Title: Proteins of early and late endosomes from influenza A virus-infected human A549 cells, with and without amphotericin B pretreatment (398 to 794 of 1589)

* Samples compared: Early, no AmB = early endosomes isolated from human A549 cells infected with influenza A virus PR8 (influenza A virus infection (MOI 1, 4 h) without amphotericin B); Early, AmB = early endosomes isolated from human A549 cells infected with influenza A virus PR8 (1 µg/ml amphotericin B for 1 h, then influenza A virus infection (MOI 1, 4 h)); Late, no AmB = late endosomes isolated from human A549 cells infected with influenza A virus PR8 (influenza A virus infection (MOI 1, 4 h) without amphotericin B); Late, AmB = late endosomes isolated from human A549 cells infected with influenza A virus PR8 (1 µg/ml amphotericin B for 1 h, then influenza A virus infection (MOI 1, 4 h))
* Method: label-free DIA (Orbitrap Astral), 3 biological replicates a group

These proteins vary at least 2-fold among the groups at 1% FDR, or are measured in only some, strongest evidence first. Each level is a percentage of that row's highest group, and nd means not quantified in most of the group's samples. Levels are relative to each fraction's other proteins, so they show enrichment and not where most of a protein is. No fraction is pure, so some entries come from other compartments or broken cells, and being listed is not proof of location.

gene name	accession	description	Early, no AmB	Early, AmB	Late, no AmB	Late, AmB
LAMP3	Q9UQV4	Lysosome-associated membrane glycoprotein 3	30	14	100	92
HSPD1	P10809	60 kDa heat shock protein, mitochondrial	31	33	97	100
TMBIM4	Q9HC24	Protein lifeguard 4	20	16	100	100
VPS41	P49754	Vacuolar protein sorting-associated protein 41 homolog	37	32	97	100
CHPF2	Q9P2E5	Chondroitin sulfate glucuronyltransferase	100	94	25	26
PPP1R9A	Q9ULJ8	Neurabin-1	94	100	27	25
MPRIP	Q6WCQ1	Myosin phosphatase Rho-interacting protein	100	95	32	28
IL4I1	Q96RQ9	L-amino-acid oxidase	24	20	100	91
LIMCH1	Q9UPQ0	LIM and calponin homology domains-containing protein 1	98	100	38	31
SVIL	O95425	Supervillin	99	100	34	31
HPS1	Q92902	BLOC-3 complex member HPS1	18	24	85	100
GABARAP	O95166	Gamma-aminobutyric acid receptor-associated protein	20	30	42	100
HSPE1	P61604	10 kDa heat shock protein, mitochondrial	31	33	100	93
EFHD2	Q96C19	EF-hand domain-containing protein D2	91	100	32	36
ZMPSTE24	O75844	CAAX prenyl protease 1 homolog	39	32	100	100
IDS	P22304	Iduronate 2-sulfatase	22	15	83	100
TTYH2	Q9BSA4	Protein tweety homolog 2	29	19	95	100
HPS6	Q86YV9	BLOC-2 complex member HPS6	27	41	50	100
ABHD5	Q8WTS1	1-acylglycerol-3-phosphate O-acyltransferase ABHD5	20	24	100	99
GDPD3	Q7L5L3	Lysophospholipase D GDPD3	22	20	100	86
OSBPL11	Q9BXB4	Oxysterol-binding protein-related protein 11	32	25	100	50
B4GAT1	O43505	Beta-1,4-glucuronyltransferase 1	97	100	31	28
SLC11A2	P49281	Natural resistance-associated macrophage protein 2	43	29	100	99
FRMD3	A2A2Y4	FERM domain-containing protein 3	100	86	21	21
ITSN2	Q9NZM3	Intersectin-2	100	100	30	36
SPNS1	Q9H2V7	Protein spinster homolog 1	31	23	100	88
TMED9	Q9BVK6	Transmembrane emp24 domain-containing protein 9	100	92	35	32
MVP	Q14764	Major vault protein	36	35	79	100
GALNT14	Q96FL9	Polypeptide N-acetylgalactosaminyltransferase 14	86	100	28	26
RAB27B	O00194	Ras-related protein Rab-27B	36	30	82	100
ZDHHC7	Q9NXF8	Palmitoyltransferase ZDHHC7	100	92	24	18
PLS1	Q14651	Plastin-1	100	99	33	32
CREG1	O75629	Protein CREG1	25	22	100	98
GSS	P48637	Glutathione synthetase	29	37	88	100
SEC24B	O95487	Protein transport protein Sec24B	100	94	29	32
MYO1C	O00159	Unconventional myosin-Ic	100	89	36	30
VAMP7	P51809	Vesicle-associated membrane protein 7	37	34	100	83
TMED4	Q7Z7H5	Transmembrane emp24 domain-containing protein 4	100	92	26	21
ATP6V0A2	Q9Y487	V-type proton ATPase 116 kDa subunit a 2	37	35	100	90
WDR91	A4D1P6	WD repeat-containing protein 91	40	24	95	100
CHST14	Q8NCH0	Carbohydrate sulfotransferase 14	100	89	27	28
PSMA5	P28066	Proteasome subunit alpha type-5	31	39	84	100
DPP3	Q9NY33	Dipeptidyl peptidase 3	34	42	79	100
PTGS2	P35354	Prostaglandin G/H synthase 2	40	32	100	100
SEC23A	Q15436	Protein transport protein Sec23A	100	95	27	26
PPT2	Q9UMR5	Lysosomal thioesterase PPT2	18	17	100	86
RSPO3	Q9BXY4	R-spondin-3	100	91	32	26
FAT1	Q14517	Protocadherin Fat 1	91	100	39	35
PKP2	Q99959	Plakophilin-2	91	100	32	31
PSMA3	P25788	Proteasome subunit alpha type-3	34	37	89	100
RAB27A	P51159	Ras-related protein Rab-27A	37	34	92	100
DYRK1B	Q9Y463	Dual specificity tyrosine-phosphorylation-regulated kinase 1B	15	19	100	76
SCP2	P22307	Sterol carrier protein 2	100	80	34	28
COL10A1	Q03692	Collagen alpha-1(X) chain	17	30	100	98
VPS13B	Q7Z7G8	Intermembrane lipid transfer protein VPS13B	96	100	27	29
EGFL7	Q9UHF1	Epidermal growth factor-like protein 7	100	100	32	27
FKRP	Q9H9S5	Ribitol 5-phosphate transferase FKRP	100	86	25	24
EPS8	Q12929	Epidermal growth factor receptor kinase substrate 8	100	94	34	36
GORASP2	Q9H8Y8	Golgi reassembly-stacking protein 2	100	87	24	21
NUTF2	P61970	Nuclear transport factor 2	21	23	100	89
KCTD3	Q9Y597	BTB/POZ domain-containing protein KCTD3	100	94	26	20
FRMD6	Q96NE9	FERM domain-containing protein 6	100	80	33	31
BMERB1	Q96MC5	bMERB domain-containing protein 1	30	29	90	100
ABHD17B	Q5VST6	Alpha/beta hydrolase domain-containing protein 17B	34	30	96	100
LRMDA	Q9H2I8	Leucine-rich melanocyte differentiation-associated protein	24	20	100	70
VPS18	Q9P253	Vacuolar protein sorting-associated protein 18 homolog	39	32	89	100
VAMP4	O75379	Vesicle-associated membrane protein 4	34	26	100	80
PGAP4	Q9BRR3	GPI-N-acetylgalactosamine transferase PGAP4	100	92	36	26
RAI14	Q9P0K7	Ankycorbin	100	87	35	33
AHCY	P23526	Adenosylhomocysteinase	37	42	84	100
HPS3	Q969F9	BLOC-2 complex member HPS3	29	41	49	100
BCAT1	P54687	Branched-chain-amino-acid aminotransferase, cytosolic	27	33	73	100
PGAP6	Q9HCN3	Post-GPI attachment to proteins factor 6	41	30	100	83
GSAP	A4D1B5	Gamma-secretase-activating protein	21	19	100	88
ALDH7A1	P49419	Alpha-aminoadipic semialdehyde dehydrogenase	33	39	90	100
C2CD2	Q9Y426	C2 domain-containing protein 2	100	87	22	24
FUT10	Q6P4F1	GDP-fucose protein O-fucosyltransferase 3	100	71	25	23
SLC35D2	Q76EJ3	Nucleotide sugar transporter SLC35D2	89	100	27	18
QPCTL	Q9NXS2	Glutaminyl-peptide cyclotransferase-like protein	100	91	33	32
KLHL9	Q9P2J3	Kelch-like protein 9	34	31	96	100
LDLR	P01130	Low-density lipoprotein receptor	89	100	37	39
PICALM	Q13492	Phosphatidylinositol-binding clathrin assembly protein	97	100	36	33
JCAD	Q9P266	Junctional cadherin 5-associated protein	100	91	29	35
MCOLN2	Q8IZK6	Mucolipin-2	32	32	95	100
ERP44	Q9BS26	Endoplasmic reticulum resident protein 44	100	76	33	32
COG2	Q14746	Conserved oligomeric Golgi complex subunit 2	64	100	26	39
MYO1E	Q12965	Unconventional myosin-Ie	100	76	38	35
THBS1	P07996	Thrombospondin-1	79	100	40	34
ABCD3	P28288	ATP-binding cassette sub-family D member 3	100	83	38	30
SPPL2A	Q8TCT8	Signal peptide peptidase-like 2A	25	24	100	82
VPS16	Q9H269	Vacuolar protein sorting-associated protein 16 homolog	38	34	77	100
MYO1D	O94832	Unconventional myosin-Id	100	85	33	31
ATP7B	P35670	Copper-transporting ATPase 2	40	32	100	90
TBC1D10B	Q4KMP7	TBC1 domain family member 10B	100	76	33	25
COG1	Q8WTW3	Conserved oligomeric Golgi complex subunit 1	68	100	29	26
SLIT3	O75094	Slit homolog 3 protein	93	100	42	35
HS2ST1	Q7LGA3	Heparan sulfate 2-O-sulfotransferase 1	100	96	28	29
SLC30A5	Q8TAD4	Proton-coupled zinc antiporter SLC30A5	100	83	36	30
NDST1	P52848	Bifunctional heparan sulfate N-deacetylase/N-sulfotransferase 1	100	99	31	27
SIPA1	Q96FS4	Signal-induced proliferation-associated protein 1	100	80	32	32
APIP	Q96GX9	Methylthioribulose-1-phosphate dehydratase	26	34	79	100
IGFBP7	Q16270	Insulin-like growth factor-binding protein 7	100	73	30	22
CENPC	Q03188	Centromere protein C	22	31	100	80
DDX55	Q8NHQ9	ATP-dependent RNA helicase DDX55	100	85	36	24
GNG2	P59768	Guanine nucleotide-binding protein G(I)/G(S)/G(O) subunit gamma-2	14	17	100	97
HLA-DMB	P28068	HLA class II histocompatibility antigen, DM beta chain	31	19	100	91
ACBD3	Q9H3P7	Golgi resident protein GCP60	100	98	32	44
KDM4B	O94953	Lysine-specific demethylase 4B	19	15	66	100
ZYX	Q15942	Zyxin	86	100	31	39
FLOT2	Q14254	Flotillin-2	42	36	100	91
TMCO3	Q6UWJ1	Transmembrane and coiled-coil domain-containing protein 3	100	94	31	28
TNKS1BP1	Q9C0C2	182 kDa tankyrase-1-binding protein	99	100	42	40
NBR1	Q14596	Next to BRCA1 gene 1 protein	33	42	71	100
NCL	P19338	Nucleolin	100	91	37	40
APP	P05067	Amyloid-beta precursor protein	84	100	34	36
NF2	P35240	Merlin	100	91	38	36
STX8	Q9UNK0	Syntaxin-8	42	36	100	87
DCXR	Q7Z4W1	L-xylulose reductase	32	31	87	100
RILP	Q96NA2	Rab-interacting lysosomal protein	15	15	44	100
PLEKHA5	Q9HAU0	Pleckstrin homology domain-containing family A member 5	100	78	38	32
DSE	Q9UL01	Dermatan-sulfate epimerase	100	93	29	30
PSMA6	P60900	Proteasome subunit alpha type-6	38	42	84	100
ANK3	Q12955	Ankyrin-3	95	100	42	32
HIP1R	O75146	Huntingtin-interacting protein 1-related protein	82	100	35	40
RPH3AL	Q9UNE2	Rab effector Noc2	29	27	100	96
TOM1	O60784	Target of Myb1 membrane trafficking protein	38	33	100	76
RABAC1	Q9UI14	Prenylated Rab acceptor protein 1	100	84	32	21
MGAM	O43451	Maltase-glucoamylase	22	33	100	77
TSN	Q15631	Translin	36	46	83	100
MTFR1	Q15390	Mitochondrial fission regulator 1	100	96	12	nd
SERPINA3	P01011	Alpha-1-antichymotrypsin	24	22	100	87
PSAPL1	Q6NUJ1	Proactivator polypeptide-like 1	33	16	81	100
STX7	O15400	Syntaxin-7	42	33	100	81
SPINT2	O43291	Kunitz-type protease inhibitor 2	78	100	37	42
COG8	Q96MW5	Conserved oligomeric Golgi complex subunit 8	65	100	29	34
SNX30	Q5VWJ9	Sorting nexin-30	100	54	28	39
BLMH	Q13867	Bleomycin hydrolase	38	31	97	100
ANKRD2	Q9GZV1	Ankyrin repeat domain-containing protein 2	11	26	100	nd
CAVIN2	O95810	Caveolae-associated protein 2	100	51	40	29
HIBADH	P31937	3-hydroxyisobutyrate dehydrogenase, mitochondrial	37	33	100	81
ENPP4	Q9Y6X5	Bis(5'-adenosyl)-triphosphatase ENPP4	39	33	100	82
SNAP47	Q5SQN1	Synaptosomal-associated protein 47	34	37	69	100
IRAK1	P51617	Interleukin-1 receptor-associated kinase 1	34	39	74	100
CHSY1	Q86X52	Chondroitin sulfate synthase 1	100	95	26	29
BAIAP2L1	Q9UHR4	BAR/IMD domain-containing adapter protein 2-like 1	100	78	37	33
PI4K2B	Q8TCG2	Phosphatidylinositol 4-kinase type 2-beta	36	31	100	72
PLEC	Q15149	Plectin	89	100	41	37
GAPDH	P04406	Glyceraldehyde-3-phosphate dehydrogenase	24	23	99	100
CPPED1	Q9BRF8	Serine/threonine-protein phosphatase CPPED1	34	43	78	100
DMXL2	Q8TDJ6	DmX-like protein 2	41	35	100	82
ARHGAP21	Q5T5U3	Rho GTPase-activating protein 21	100	93	40	36
TM9SF1	O15321	Transmembrane 9 superfamily member 1	100	89	32	30
SNX6	Q9UNH7	Sorting nexin-6	100	81	40	32
DMXL1	Q9Y485	DmX-like protein 1	31	41	61	100
FKBP3	Q00688	Peptidyl-prolyl cis-trans isomerase FKBP3	88	100	38	39
NPR3	P17342	Atrial natriuretic peptide receptor 3	95	100	68	18
SLC39A1	Q9NY26	Zinc transporter ZIP1	23	23	100	82
HOMER2	Q9NSB8	Homer protein homolog 2	100	68	10	29
FRRS1	Q6ZNA5	Ferric-chelate reductase 1	43	38	100	99
AGTRAP	Q6RW13	Type-1 angiotensin II receptor-associated protein	55	36	100	92
OAF	Q86UD1	Out at first protein homolog	97	100	41	27
VPS28	Q9UK41	Vacuolar protein sorting-associated protein 28 homolog	30	31	59	100
WDR7	Q9Y4E6	WD repeat-containing protein 7	36	41	86	100
RAB6A	P20340	Ras-related protein Rab-6A	45	38	100	78
PCNA	P12004	Proliferating cell nuclear antigen	36	42	80	100
PSMB4	P28070	Proteasome subunit beta type-4	33	34	69	100
SNX27	Q96L92	Sorting nexin-27	100	78	36	34
ATG16L1	Q676U5	Autophagy-related protein 16-1	33	46	54	100
SLC35B2	Q8TB61	Adenosine 3'-phospho 5'-phosphosulfate transporter 1	100	91	44	31
VPS39	Q96JC1	Vam6/Vps39-like protein	42	35	96	100
AKR1B1	P15121	Aldo-keto reductase family 1 member B1	39	47	80	100
RAB43	Q86YS6	Ras-related protein Rab-43	39	34	76	100
PARP4	Q9UKK3	Protein mono-ADP-ribosyltransferase PARP4	39	44	76	100
UACA	Q9BZF9	Uveal autoantigen with coiled-coil domains and ankyrin repeats	99	100	40	39
GOLM2	Q6P4E1	Protein GOLM2	100	89	33	31
KANK2	Q63ZY3	KN motif and ankyrin repeat domain-containing protein 2	100	98	41	37
PSMB6	P28072	Proteasome subunit beta type-6	35	44	80	100
SSBP1	Q04837	Single-stranded DNA-binding protein, mitochondrial	44	41	100	99
CTSF	Q9UBX1	Cathepsin F	46	31	100	80
SLC35B3	Q9H1N7	Adenosine 3'-phospho 5'-phosphosulfate transporter 2	81	100	22	28
PSMA7	O14818	Proteasome subunit alpha type-7	38	41	89	100
MTCH1	Q9NZJ7	Mitochondrial carrier homolog 1	100	85	41	29
MFSD5	Q6N075	Molybdate-anion transporter	100	74	23	26
FBXO2	Q9UK22	F-box only protein 2	35	28	100	72
PIK3C2A	O00443	Phosphatidylinositol 4-phosphate 3-kinase C2 domain-containing subunit alpha	95	100	38	42
DTD1	Q8TEA8	D-aminoacyl-tRNA deacylase 1	36	43	100	100
BORCS7	Q96B45	BLOC-1-related complex subunit 7	28	20	100	48
GALM	Q96C23	Galactose mutarotase	39	51	94	100
PSMA2	P25787	Proteasome subunit alpha type-2	40	45	83	100
FLOT1	O75955	Flotillin-1	47	40	100	99
HKDC1	Q2TB90	Hexokinase HKDC1	100	73	50	32
COG3	Q96JB2	Conserved oligomeric Golgi complex subunit 3	71	100	29	45
PEX11B	O96011	Peroxisomal membrane protein 11B	35	24	100	82
ESYT2	A0FGR8	Extended synaptotagmin-2	100	80	42	36
B7Z7F2	B7Z7F2	Alpha-1,3-mannosyl-glycoprotein 2-beta-N-acetylglucosaminyltransferase	100	74	16	nd
FAHD1	Q6P587	Oxaloacetate tautomerase FAHD1, mitochondrial	33	35	90	100
MLST8	Q9BVC4	Target of rapamycin complex subunit LST8	39	23	100	62
C4A	P0C0L4	Complement C4-A	28	18	100	81
SQSTM1	Q13501	Sequestosome-1	35	37	97	100
MAN1A1	P33908	Mannosyl-oligosaccharide 1,2-alpha-mannosidase IA	100	86	24	21
PGLS	O95336	6-phosphogluconolactonase	34	46	68	100
TMEM106C	Q9BVX2	Transmembrane protein 106C	38	29	88	100
STX5	Q13190	Syntaxin-5	100	92	47	36
MYL6B	P14649	Myosin light chain 6B	85	100	28	23
Q59GI5	Q59GI5	dynamin GTPase	28	15	100	nd
SMIM7	Q9BQ49	Small integral membrane protein 7	100	76	27	37
DOCK10	Q96BY6	Dedicator of cytokinesis protein 10	100	78	38	38
SYNPO	Q8N3V7	Synaptopodin	100	91	35	30
C1GALT1C1	Q96EU7	C1GALT1-specific chaperone 1	100	93	46	34
C1GALT1	Q9NS00	Glycoprotein-N-acetylgalactosamine 3-beta-galactosyltransferase 1	100	99	37	29
BMP2K	Q9NSY1	BMP-2-inducible protein kinase	100	87	37	35
KCTD10	Q9H3F6	BTB/POZ domain-containing adapter for CUL3-mediated RhoA degradation protein 3	86	100	34	36
KIF1B	O60333	Kinesin-like protein KIF1B	33	30	100	77
ITPRID2	P28290	Protein ITPRID2	94	100	38	36
SPTBN2	O15020	Spectrin beta chain, non-erythrocytic 2	100	100	39	43
BDH2	Q9BUT1	Dehydrogenase/reductase SDR family member 6	25	38	85	100
CISD1	Q9NZ45	CDGSH iron-sulfur domain-containing protein 1	100	65	62	29
AP2M1	Q96CW1	AP-2 complex subunit mu	100	91	40	38
TOMM40L	Q969M1	Mitochondrial import receptor subunit TOM40B	24	24	100	69
LRP1	Q07954	Prolow-density lipoprotein receptor-related protein 1	100	87	42	40
B4GALT4	O60513	Beta-1,4-galactosyltransferase 4	100	81	37	28
EPG5	Q9HCE0	Ectopic P granules protein 5 homolog	39	40	93	100
SLC37A3	Q8NCC5	Sugar phosphate exchanger 3	19	16	100	87
DHRSX	Q8N5I4	Polyprenol dehydrogenase	48	38	100	99
ANXA3	P12429	Annexin A3	40	53	89	100
RNF114	Q9Y508	E3 ubiquitin-protein ligase RNF114	36	40	88	100
TFRC	P02786	Transferrin receptor protein 1	100	90	46	43
RXYLT1	Q9Y2B1	Ribitol-5-phosphate xylosyltransferase 1	95	100	35	28
TJP3	O95049	Tight junction protein ZO-3	100	88	35	39
NDST2	P52849	Bifunctional heparan sulfate N-deacetylase/N-sulfotransferase 2	100	89	35	34
SLC38A2	Q96QD8	Sodium-coupled neutral amino acid symporter 2	37	42	89	100
NEXN	Q0ZGT2	Nexilin	100	95	44	38
PALLD	Q8WX93	Palladin	100	97	37	43
CTXN1	P60606	Cortexin-1	27	28	100	74
H4C1	P62805	Histone H4	28	33	100	78
RAB24	Q969Q5	Ras-related protein Rab-24	44	38	72	100
RAB3B	P20337	Ras-related protein Rab-3B	42	40	96	100
PRAG1	Q86YV5	Inactive tyrosine-protein kinase PRAG1	100	92	42	45
TMEM106A	Q96A25	Transmembrane protein 106A	20	nd	100	87
FAR1	Q8WVX9	Fatty acyl-CoA reductase 1	100	94	43	33
ST3GAL2	Q16842	CMP-N-acetylneuraminate-beta-galactosamide-alpha-2,3-sialyltransferase 2	100	99	34	32
RHBDD2	Q6NTF9	Rhomboid domain-containing protein 2	100	80	20	22
PSMB9	P28065	Proteasome subunit beta type-9	39	44	82	100
RAB3D	O95716	Ras-related protein Rab-3D	40	37	82	100
UBB/UBC	P0CG47	Polyubiquitin-B	36	35	81	100
PLSCR1	O15162	Phospholipid scramblase 1	41	30	57	100
APEX1	P27695	DNA repair nuclease/redox regulator APEX1	85	100	33	31
COL6A3	P12111	Collagen alpha-3(VI) chain	18	23	100	79
MON1B	Q7L1V2	Vacuolar fusion protein MON1 homolog B	42	36	100	80
TANC2	Q9HCD6	Protein TANC2	100	89	38	40
PECR	Q9BY49	Peroxisomal trans-2-enoyl-CoA reductase	100	76	36	35
LUZP1	Q86V48	Leucine zipper protein 1	100	81	44	39
SLC25A4	P12235	ADP/ATP translocase 1	39	38	100	73
STARD3	Q14849	StAR-related lipid transfer protein 3	45	39	100	96
PSK-1	A0A087WYL5	Seizure related 6 homolog like 2	98	100	43	33
PAAF1	Q9BRP4	Proteasomal ATPase-associated factor 1	36	36	95	100
IMPA1	P29218	Inositol monophosphatase 1	39	48	77	100
TJP2	Q9UDY2	Tight junction protein 2	89	100	31	33
NUAK2	Q9H093	NUAK family SNF1-like kinase 2	100	94	nd	22
CTR9	Q6PD62	RNA polymerase-associated protein CTR9 homolog	100	79	46	31
SRSF1	Q07955	Serine/arginine-rich splicing factor 1	100	94	41	39
DHRS11	Q6UWP2	Dehydrogenase/reductase SDR family member 11	28	38	65	100
MTMR2	Q13614	Phosphatidylinositol-3,5-bisphosphate 3-phosphatase MTMR2	100	100	37	42
TMED7	Q9Y3B3	Transmembrane emp24 domain-containing protein 7	100	82	25	27
VPS11	Q9H270	Vacuolar protein sorting-associated protein 11 homolog	42	39	87	100
PCBD1	P61457	Pterin-4-alpha-carbinolamine dehydratase	37	42	97	100
WDR45	Q9Y484	WD repeat domain phosphoinositide-interacting protein 4	32	41	88	100
TEP1	Q99973	Telomerase protein component 1	38	35	99	100
TAF15	Q92804	TATA-binding protein-associated factor 2N	100	53	30	25
SEMA3A	Q14563	Semaphorin-3A	86	100	26	34
CTSC	P53634	Dipeptidyl peptidase 1	36	23	100	65
SORT1	Q99523	Sortilin	100	96	54	43
UGDH	O60701	UDP-glucose 6-dehydrogenase	42	55	87	100
PDZD11	Q5EBL8	PDZ domain-containing protein 11	100	80	34	31
SYT17	Q9BSW7	Synaptotagmin-17	45	22	100	91
ITPR3	Q14573	Inositol 1,4,5-trisphosphate-gated calcium channel ITPR3	100	97	49	38
NAF1	A4F1Y0	Nef-associated factor 1 SNP	39	45	76	100
SERPINE2	P07093	Glia-derived nexin	38	43	87	100
SRGN	P10124	Serglycin	97	100	43	34
CYR61	Q9UID7	CYR61 protein	100	82	31	24
PITPNA	Q00169	Phosphatidylinositol transfer protein alpha isoform	40	47	83	100
CENPB	P07199	Major centromere autoantigen B	34	34	82	100
DCN	P07585	Decorin	17	27	100	94
MTMR10	Q9NXD2	Myotubularin-related protein 10	100	97	27	42
GMFB	P60983	Glia maturation factor beta	35	44	100	97
TNFAIP3	P21580	Tumor necrosis factor alpha-induced protein 3	40	40	82	100
CIT	O14578	Citron Rho-interacting kinase	100	84	40	42
PSMB5	P28074	Proteasome subunit beta type-5	39	45	82	100
PLCXD1	Q9NUJ7	PI-PLC X domain-containing protein 1	39	38	68	100
DENND4C	Q5VZ89	DENN domain-containing protein 4C	100	83	38	42
YIPF3	Q9GZM5	Protein YIPF3	96	100	43	34
PPP1R12A	O14974	Protein phosphatase 1 regulatory subunit 12A	100	84	39	41
NIBAN2	Q96TA1	Protein Niban 2	100	97	36	39
MOSPD2	Q8NHP6	Motile sperm domain-containing protein 2	28	20	100	49
MYO6	Q9UM54	Unconventional myosin-VI	100	100	43	40
HOMER1	Q86YM7	Homer protein homolog 1	100	88	29	38
RNFT1	Q5M7Z0	E3 ubiquitin-protein ligase RNFT1	100	99	36	27
B3GNT3	Q9Y2A9	N-acetyllactosaminide beta-1,3-N-acetylglucosaminyltransferase 3	100	90	52	33
FLNA	P21333	Filamin-A	98	100	44	49
FIG4	Q92562	Polyphosphoinositide phosphatase	47	40	100	92
RMC1	Q96DM3	Regulator of MON1-CCZ1 complex	43	37	100	78
SDC4	P31431	Syndecan-4	88	100	41	37
DUSP14	O95147	Dual specificity protein phosphatase 14	38	20	85	100
PEX16	Q9Y5Y5	Peroxisomal membrane protein PEX16	100	78	28	30
ABI2	Q9NYB9	Abl interactor 2	100	81	39	40
DOCK9	Q9BZ29	Dedicator of cytokinesis protein 9	100	77	41	41
GDH	Q9NQ82	Uridine diphospho-glucose dehydrogenase	29	35	100	69
CHPF	Q8IZ52	Chondroitin sulfate synthase 2	100	97	30	57
FAP	Q12884	Prolyl endopeptidase FAP	36	27	100	83
PSMB3	P49720	Proteasome subunit beta type-3	35	42	77	100
ACP3	P15309	Prostatic acid phosphatase	28	24	100	90
PEAK1	Q9H792	Inactive tyrosine-protein kinase PEAK1	100	96	42	42
ENTPD4	Q9Y227	Ectonucleoside triphosphate diphosphohydrolase 4	100	92	46	38
GNPTG	Q9UJJ9	N-acetylglucosamine-1-phosphotransferase subunit gamma	100	94	28	35
BET1L	Q9NYM9	BET1-like protein	100	91	51	32
TP53BP2	Q13625	Apoptosis-stimulating of p53 protein 2	99	100	43	38
NUMBL	Q9Y6R0	Numb-like protein	100	89	38	50
TRIP11	Q15643	Thyroid receptor-interacting protein 11	100	92	47	39
GOSR1	O95249	Golgi SNAP receptor complex member 1	100	93	39	37
FAM219B	Q5XKK7	Protein FAM219B	35	34	100	92
C4BPA	P04003	C4b-binding protein alpha chain	24	16	100	65
QSOX2	Q6ZRP7	Sulfhydryl oxidase 2	100	89	52	33
AP2A1	O95782	AP-2 complex subunit alpha-1	100	94	45	41
RPL28	P46779	Large ribosomal subunit protein eL28	100	90	37	42
CALU	O43852	Calumenin	100	78	44	41
MACF1	Q9UPN3	Microtubule-actin cross-linking factor 1, isoforms 1/2/3/4/5	100	100	48	45
FUS	P35637	RNA-binding protein FUS	99	100	42	39
PSMA1	P25786	Proteasome subunit alpha type-1	41	50	92	100
RPS27	P42677	Small ribosomal subunit protein eS27	94	100	51	41
LRCH1	Q9Y2L9	Leucine-rich repeat and calponin homology domain-containing protein 1	100	79	44	30
EXTL2	Q9UBQ6	Exostosin-like 2	100	98	41	39
A8K5C2	A8K5C2	MTOR-associated protein MEAK7	26	33	75	100
KIRREL1	Q96J84	Kin of IRRE-like protein 1	100	95	46	40
EPS15L1	Q9UBC2	Epidermal growth factor receptor substrate 15-like 1	96	100	43	57
LDAH	Q9H6V9	Lipid droplet-associated hydrolase	48	45	100	92
APH1B	Q8WW43	Gamma-secretase subunit APH-1B	44	36	100	99
RIDA	P52758	2-iminobutanoate/2-iminopropanoate deaminase	37	35	82	100
PRSS3	P35030	Trypsin-3	41	25	100	72
MAN2C1	Q9NTJ4	Alpha-mannosidase 2C1	32	33	74	100
DOCK7	Q96N67	Dedicator of cytokinesis protein 7	100	91	45	43
GOLT1B	Q9Y3E0	Vesicle transport protein GOT1B	100	81	44	38
NOLC1	Q14978	Nucleolar and coiled-body phosphoprotein 1	100	87	50	42
PSMB7	Q99436	Proteasome subunit beta type-7	44	52	88	100
LMNA	P02545	Prelamin-A/C	35	35	100	77
TMEM97	Q5BJF2	Sigma intracellular receptor 2	45	33	94	100
SEC24C	P53992	Protein transport protein Sec24C	100	100	40	45
CCN2	P29279	CCN family member 2	100	93	36	28
CCPG1	Q9ULG6	Cell cycle progression protein 1	43	48	81	100
JCHAIN	P01591	Immunoglobulin J chain	31	24	100	76
RAB1A	P62820	Ras-related protein Rab-1A	48	38	94	100
NIF3L1	Q9GZT8	NIF3-like protein 1	40	52	92	100
NHSL1	Q5SYE7	NHS-like protein 1	100	82	33	37
PRRC1	Q96M27	Protein PRRC1	97	100	42	35
SRSF3	P84103	Serine/arginine-rich splicing factor 3	100	91	49	40
HPS5	Q9UPZ3	BLOC-2 complex member HPS5	34	42	57	100
DIXDC1	Q155Q3	Dixin	100	83	30	29
NHSL3	Q9P206	NHS-like protein 3	100	100	39	48
AGFG1	P52594	Arf-GAP domain and FG repeat-containing protein 1	100	97	45	50
ACTB/ACTG1	P60709	Actin, cytoplasmic 1	100	92	37	39
RPS5	P46782	Small ribosomal subunit protein uS7	94	100	35	39
NUDT16	Q96DE0	U8 snoRNA-decapping enzyme	31	40	92	100
NID2	Q14112	Nidogen-2	83	100	43	41
CANT1	Q8WVQ1	Soluble calcium-activated nucleotidase 1	98	100	43	35
ALDH9A1	P49189	4-trimethylaminobutyraldehyde dehydrogenase	40	42	72	100
ACAD10	Q6JQN1	Acyl-CoA dehydrogenase family member 10	32	22	100	77
AP5M1	Q9H0R1	AP-5 complex subunit mu-1	42	34	100	84
LLGL2	Q6P1M3	LLGL scribble cell polarity complex component 2	100	78	42	39
ULK1	O75385	Serine/threonine-protein kinase ULK1	39	50	91	100
H2BC12L	P57053	Histone H2B type F-S	31	33	100	77
MPO	P05164	Myeloperoxidase	65	27	100	81
HM13	Q8TCT9	Signal peptide peptidase	56	41	100	86
ACYP2	P14621	Acylphosphatase-2	23	36	97	100
NTN4	Q9HB63	Netrin-4	82	100	31	44
ACADM	P11310	Medium-chain specific acyl-CoA dehydrogenase, mitochondrial	40	38	82	100
RNFT2	Q96EX2	E3 ubiquitin-protein ligase RNFT2	100	95	50	26
CORO1C	Q9ULV4	Coronin-1C	91	100	44	41
KLHL7	Q8IXQ5	Kelch-like protein 7	18	25	37	100
SNX2	O60749	Sorting nexin-2	100	87	40	40
WDR11	Q9BZH6	WD repeat-containing protein 11	45	40	100	66
ARHGAP39	Q9C0H5	Rho GTPase-activating protein 39	100	86	41	36
SYNGR2	O43760	Synaptogyrin-2	38	40	90	100
COL8A1	P27658	Collagen alpha-1(VIII) chain	29	42	100	81
IgH	A0A2U8J8Y4	Ig heavy chain variable region	37	25	100	88
ST3GAL1	Q11201	CMP-N-acetylneuraminate-beta-galactosamide-alpha-2,3-sialyltransferase 1	100	100	37	26
CCDC186	Q7Z3E2	Coiled-coil domain-containing protein 186	35	45	100	87
IVD	P26440	Isovaleryl-CoA dehydrogenase, mitochondrial	23	39	97	100
ANXA4	P09525	Annexin A4	45	58	80	100
SRSF5	Q13243	Serine/arginine-rich splicing factor 5	100	95	39	37
SERINC1	Q9NRX5	Serine incorporator 1	47	45	96	100
CNN3	Q15417	Calponin-3	98	100	34	34
NT5C3A	Q9H0P0	Cytosolic 5'-nucleotidase 3A	41	39	100	71
TSNAX	Q99598	Translin-associated protein X	40	44	78	100
AMOTL1	Q8IY63	Angiomotin-like protein 1	100	85	29	29
MGAT4A	Q9UM21	Alpha-1,3-mannosyl-glycoprotein 4-beta-N-acetylglucosaminyltransferase A	100	86	23	nd
RAB6B	Q9NRW1	Ras-related protein Rab-6B	43	43	100	84
GATAD2A	Q86YP4	Transcriptional repressor p66-alpha	40	42	100	96
SINHCAF	Q9NP50	SIN3-HDAC complex-associated factor	18	16	55	100